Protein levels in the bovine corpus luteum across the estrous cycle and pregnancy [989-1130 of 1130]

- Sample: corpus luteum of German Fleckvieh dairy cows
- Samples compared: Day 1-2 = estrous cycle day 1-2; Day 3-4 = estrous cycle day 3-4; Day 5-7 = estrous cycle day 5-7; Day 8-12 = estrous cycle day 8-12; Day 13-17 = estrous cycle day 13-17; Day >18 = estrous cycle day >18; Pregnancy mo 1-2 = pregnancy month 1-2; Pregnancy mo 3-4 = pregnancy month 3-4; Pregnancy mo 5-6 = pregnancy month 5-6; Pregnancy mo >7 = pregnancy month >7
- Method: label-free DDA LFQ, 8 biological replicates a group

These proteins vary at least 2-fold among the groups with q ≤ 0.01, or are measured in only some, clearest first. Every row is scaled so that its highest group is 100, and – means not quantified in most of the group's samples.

Gene	Protein name	Day 1-2	Day 3-4	Day 5-7	Day 8-12	Day 13-17	Day >18	Pregnancy mo 1-2	Pregnancy mo 3-4	Pregnancy mo 5-6	Pregnancy mo >7
BTF3	Transcription factor BTF3	95	100	78	46	37	–	–	32	–	–
ATP6V1G1	V-type proton ATPase subunit G 1	46	51	55	82	100	78	86	72	90	85
DPM3	Dolichol-phosphate mannosyltransferase subunit 3	100	81	83	–	58	49	49	–	76	64
FKBP8	peptidylprolyl isomerase	63	47	65	77	66	62	89	100	81	77
ATP5IF1	ATPase inhibitor, mitochondrial	33	–	34	77	100	–	69	62	37	–
ERP29	Endoplasmic reticulum resident protein 29	51	49	55	67	100	57	71	64	49	60
COBLL1	Cordon-bleu WH2 repeat protein like 1	41	50	59	74	100	–	86	74	41	58
CAND1	Cullin-associated NEDD8-dissociated protein 1	88	91	83	71	44	58	67	66	100	94
PFDN6	Prefoldin subunit 6	68	79	77	66	100	52	64	49	47	50
IGF2R	Cation-independent mannose-6-phosphate receptor	81	81	91	90	81	100	48	32	65	58
NPC2	NPC intracellular cholesterol transporter 2	34	38	45	55	81	100	50	45	47	46
NPEPPS	Aminopeptidase	62	61	56	58	41	56	54	59	100	96
SRSF7	Serine/arginine-rich splicing factor 7	100	68	71	61	49	68	58	58	–	–
MVD	Diphosphomevalonate decarboxylase	48	51	79	100	69	–	85	74	81	57
PSMB10	Proteasome subunit beta type-10	–	–	–	58	71	56	38	57	100	60
SEPTIN7	Septin-7	73	63	68	66	52	100	80	85	46	49
Q2HJH3	Ester hydrolase C11orf54 homolog	–	–	–	54	68	43	34	78	100	57
SCP2	Sterol carrier protein 2	56	46	55	79	100	81	94	91	77	77
SIRT2	NAD-dependent protein deacetylase	64	–	71	67	–	100	–	–	46	77
CTTN	Cortactin	57	69	56	61	100	39	58	46	36	42
RCN3	Reticulocalbin-3	53	69	75	87	100	60	70	52	51	49
COL15A1	Collagen type XV alpha 1 chain	–	–	–	–	–	100	53	57	51	29
COL4A1	Collagen alpha-1(IV) chain	38	–	33	–	–	100	–	–	–	–
NIPSNAP2	Glioblastoma amplified sequence	50	–	–	48	–	63	100	93	92	78
SARAF	Store-operated calcium entry-associated regulatory factor	–	–	57	49	–	–	55	56	100	78
SNRPC	U1 small nuclear ribonucleoprotein C	100	83	83	70	73	–	52	45	–	–
PGP	Glycerol-3-phosphate phosphatase	62	70	72	96	77	42	68	61	92	100
NHERF2	Na(+)/H(+) exchange regulatory cofactor NHE-RF	44	–	51	74	100	–	87	100	67	66
COX7A2L	Cytochrome c oxidase subunit 7A2-like, mitochondrial	–	–	44	67	68	–	82	100	63	–
PKM	Pyruvate kinase	79	93	100	61	44	95	62	75	89	91
ARL8B	ADP-ribosylation factor-like protein 8B	65	45	59	60	47	74	65	68	100	77
CTSF	Cathepsin F	–	–	–	57	91	38	64	65	100	92
NAXD	ATP-dependent (S)-NAD(P)H-hydrate dehydratase	–	–	–	48	37	62	72	74	62	100
SF1	Splicing factor 1	86	81	84	75	76	100	70	70	44	47
RPL17	Large ribosomal subunit protein uL22	58	100	87	52	48	77	49	52	66	56
APRT	Adenine phosphoribosyltransferase	64	74	63	79	–	86	48	–	99	100
PURA	Purine rich element binding protein A	–	–	–	–	47	–	72	100	85	94
APPL1	Adaptor protein, phosphotyrosine interacting with PH domain and leucine zipper 1	71	60	56	62	40	100	48	57	91	86
RBM8A	RNA-binding protein 8A	100	78	75	76	75	69	55	48	–	–
ENDOG	Endonuclease G, mitochondrial	58	–	71	61	47	–	100	99	57	70
CPNE3	CPNE3 protein	63	64	100	60	65	41	49	49	41	40
TMED9	Transmembrane emp24 domain-containing protein 9	95	83	85	66	48	82	64	71	100	89
CTNND1	Catenin delta 1	100	64	94	44	–	–	–	42	–	–
LRG1	Leucine rich alpha-2-glycoprotein 1	56	62	65	49	52	66	37	42	100	84
ROBO1	Roundabout guidance receptor 1	–	–	–	–	–	–	41	77	100	59
GLRX5	GLRX5 protein	43	56	61	97	100	37	89	64	56	65
AMBP	Protein AMBP	84	100	77	53	52	44	52	47	73	54
MCCC1	Methylcrotonyl-CoA carboxylase subunit 1	–	–	–	–	–	–	50	99	42	100
HM13	Histocompatibility minor 13	100	96	100	58	–	–	45	–	–	–
APOA4	Apolipoprotein A-IV	87	100	61	40	36	37	36	39	59	51
TJP1	Tight junction protein 1	100	63	81	74	54	–	44	41	–	–
TTLL12	Tubulin tyrosine ligase like 12	73	83	100	69	30	64	62	59	71	50
LSM3	U6 snRNA-associated Sm-like protein LSm3	78	77	75	70	82	100	68	60	48	48
RBP1	Retinol-binding protein 1	62	71	77	73	100	31	67	38	65	51
PFDN5	Prefoldin subunit 5	57	76	67	82	100	67	55	47	45	47
DARS1	Aspartate--tRNA ligase, cytoplasmic	85	100	95	69	38	73	65	66	99	91
NAGLU	N-acetyl-alpha-glucosaminidase	–	–	–	42	57	100	–	–	–	–
TAX1BP3	Tax1-binding protein 3	–	57	49	68	75	100	48	54	–	–
ADSL	Adenylosuccinate lyase	89	99	100	83	89	72	81	67	49	46
CALB2	Calretinin	–	–	–	29	100	–	60	74	–	43
ANXA6	Annexin A6	85	72	100	59	74	47	54	59	62	55
HK1	hexokinase	46	40	49	50	40	46	70	100	70	89
CLTA	Clathrin light chain A	58	57	68	60	100	74	62	58	49	47
CLN5	Bis(monoacylglycero)phosphate synthase CLN5	–	–	–	–	42	100	–	–	–	–
PALM2	Paralemmin 2	93	85	84	75	100	73	70	–	42	44
GPLD1	Phosphatidylinositol-glycan-specific phospholipase D	–	67	100	39	39	–	–	–	–	–
HNRNPH2	Heterogeneous nuclear ribonucleoprotein H2	75	58	61	81	79	100	81	85	42	–
DAG1	Dystroglycan 1	59	45	64	75	100	62	87	97	66	75
SERPINC1	Antithrombin-III	74	96	79	61	65	56	48	50	100	85
TAPBP	Tapasin	43	–	47	48	–	54	51	49	100	53
EPN1	Epsin 1	58	58	66	92	100	43	81	78	60	74
LZIC	Leucine zipper and CTNNBIP1 domain containing	–	43	–	77	100	66	66	63	57	65
SNX5	Sorting nexin-5	–	–	42	71	59	86	79	100	83	71
EIF3G	Eukaryotic translation initiation factor 3 subunit G	100	90	80	68	94	49	58	63	45	40
ASNS	Asparagine synthetase [glutamine-hydrolyzing]	65	100	93	58	49	–	–	37	42	–
KNG1	Kininogen-1	70	100	60	60	62	56	49	52	72	53
PGM1	Phosphoglucomutase-1	67	57	55	69	44	100	59	62	90	100
SLC4A1	Anion exchange protein	100	37	13	–	–	–	–	–	–	58
VPS29	Vacuolar protein sorting-associated protein 29	56	48	55	67	100	73	73	68	60	54
MIA3	Transport and Golgi organization protein 1 homolog	100	75	97	54	56	–	57	51	48	49
RAD23B	UV excision repair protein RAD23 homolog B	49	56	56	80	100	59	75	67	57	56
COPS5	COP9 signalosome subunit 5	79	100	95	94	87	47	73	52	98	98
NDRG2	Protein NDRG2	61	–	–	46	49	74	59	60	89	100
PMPCB	Mitochondrial-processing peptidase subunit beta	67	49	69	60	56	–	63	60	100	93
LAMP2	Lysosomal associated membrane protein 2	59	47	61	57	63	100	49	68	77	62
RMDN2	Regulator of microtubule dynamics protein 2	–	–	–	40	40	–	100	89	–	43
EPS15L1	EPS15L1 protein	42	–	–	100	80	51	74	69	49	56
COL1A2	Collagen alpha-2(I) chain	63	75	67	–	24	100	–	–	–	–
CAPN1	Calpain-1 catalytic subunit	46	50	53	45	47	100	42	39	43	45
UCHL1	Ubiquitin carboxyl-terminal hydrolase isozyme L1	70	74	60	76	100	46	98	93	98	88
GSTM4	Glutathione S-transferase	–	–	–	63	44	–	89	88	98	100
MTHFD1	C-1-tetrahydrofolate synthase, cytoplasmic	58	80	75	93	67	45	92	100	51	59
GJA1	Gap junction alpha-1 protein	64	100	58	–	–	–	48	–	–	–
AASS	Alpha-aminoadipic semialdehyde synthase, mitochondrial	–	–	–	–	–	–	44	40	100	65
ADI1	Acireductone dioxygenase	61	80	79	80	100	67	55	54	39	51
CAT	Catalase	50	48	60	67	64	83	82	87	72	100
C5	Complement C5	32	32	100	–	–	–	–	–	–	–
ACBD3	Acyl-CoA binding domain containing 3	100	84	79	67	49	67	54	58	65	–
CPD	Carboxypeptidase D	100	89	–	46	–	–	–	–	–	–
CRP	Pentraxin family member	81	100	53	–	–	–	–	–	–	–
ITIH4	Inter-alpha-trypsin inhibitor heavy chain H4	68	84	100	54	42	39	51	52	82	68
Q2KIU3	Protein HP-25 homolog 2	80	100	85	66	67	60	60	63	49	71
FSTL1	Follistatin-related protein 1	–	42	58	83	100	49	71	–	–	–
PITPNA	Phosphatidylinositol transfer protein alpha isoform	57	43	53	74	83	73	68	83	100	87
CRTAP	Cartilage associated protein	92	84	100	42	–	46	–	–	–	–
IDH3B	Isocitrate dehydrogenase [NAD] subunit beta, mitochondrial	89	82	69	71	49	82	100	79	63	58
PSMB8	Proteasome subunit beta type-8	–	46	53	93	69	85	59	69	100	78
UGGT1	UDP-glucose glycoprotein glucosyltransferase 1	65	55	57	59	41	56	65	69	100	91
AP1G1	AP-1 complex subunit gamma	100	77	89	62	–	–	44	57	84	77
SAE1	SUMO-activating enzyme subunit 1	77	100	77	73	55	61	49	51	72	61
NUCKS1	Nuclear ubiquitous casein and cyclin-dependent kinase substrate 1	44	44	47	68	100	57	63	64	56	44
HARS1	Histidine--tRNA ligase, cytoplasmic	75	82	100	58	50	56	58	63	65	69
DDB1	DNA damage-binding protein 1	100	91	93	83	87	78	64	48	85	70
NT5DC3	5-nucleotidase domain containing 3	–	–	–	–	–	–	44	55	100	59
PGM2	Phosphoglucomutase 2	53	54	51	67	44	79	54	61	94	100
NME1-2	Nucleoside diphosphate kinase A 2	44	42	63	100	98	46	72	69	67	82
CMBL	Carboxymethylenebutenolidase homolog	–	–	–	96	100	–	76	65	45	56
RSU1	Ras suppressor protein 1	53	51	51	50	–	100	48	50	47	52
PDXK	Pyridoxal kinase	46	56	52	60	42	93	53	63	72	100
REEP5	Receptor expression-enhancing protein 5	43	–	51	–	–	100	53	–	84	65
CNN3	Calponin-3	52	63	56	83	100	52	55	52	50	54
UFM1	Ubiquitin-fold modifier 1	56	100	71	61	74	45	58	62	54	54
ANXA11	Annexin A11	79	49	72	66	100	71	94	97	70	68
ALDH5A1	Succinate-semialdehyde dehydrogenase	–	–	–	–	–	–	40	64	54	100
LOC512486	GB1/RHD3-type G domain-containing protein	–	–	–	–	–	49	–	–	100	–
LOC281376	Serpin domain-containing protein	69	100	42	–	–	–	–	–	–	–
LRRFIP1	LRR binding FLII interacting protein 1	–	–	–	60	100	69	57	50	47	–
F1MZ96	Ig-like domain-containing protein	100	95	100	46	52	68	45	54	69	85
PLBD1	Phospholipase B-like 1	–	–	–	–	–	100	–	–	33	–
DHRS1	Dehydrogenase/reductase (SDR family) member 1	100	74	94	54	49	46	77	62	51	48
P4HA1	Prolyl 4-hydroxylase subunit alpha-1	100	67	66	–	–	49	–	–	–	–
TMEM176A	Transmembrane protein 176A	100	83	63	–	–	–	–	–	–	–
EIF3M	Eukaryotic translation initiation factor 3 subunit M	100	97	98	49	–	–	–	–	–	–
TNC	Tenascin C	39	37	48	–	–	100	–	–	–	–
PDIA5	Protein disulfide-isomerase A5	100	60	67	60	47	36	56	44	–	–
A0A3Q1LU84	Ig-like domain-containing protein	58	100	52	–	–	–	–	–	–	–
MYH11	Myosin-11	100	45	–	–	–	77	–	42	–	–
ARL6IP1	ADP ribosylation factor like GTPase 6 interacting protein 1	100	70	84	–	–	53	–	–	–	–
GFPT2	Glutamine--fructose-6-phosphate aminotransferase [isomerizing] 2	91	100	93	–	–	–	–	–	–	–
TMEM176B	TMEM176B protein	100	86	–	–	–	–	–	–	–	–
TNFAIP6	TNF alpha induced protein 6	100	95	86	–	–	–	–	–	–	–
LOC515676	WAP domain-containing protein	–	–	–	–	–	–	–	–	100	–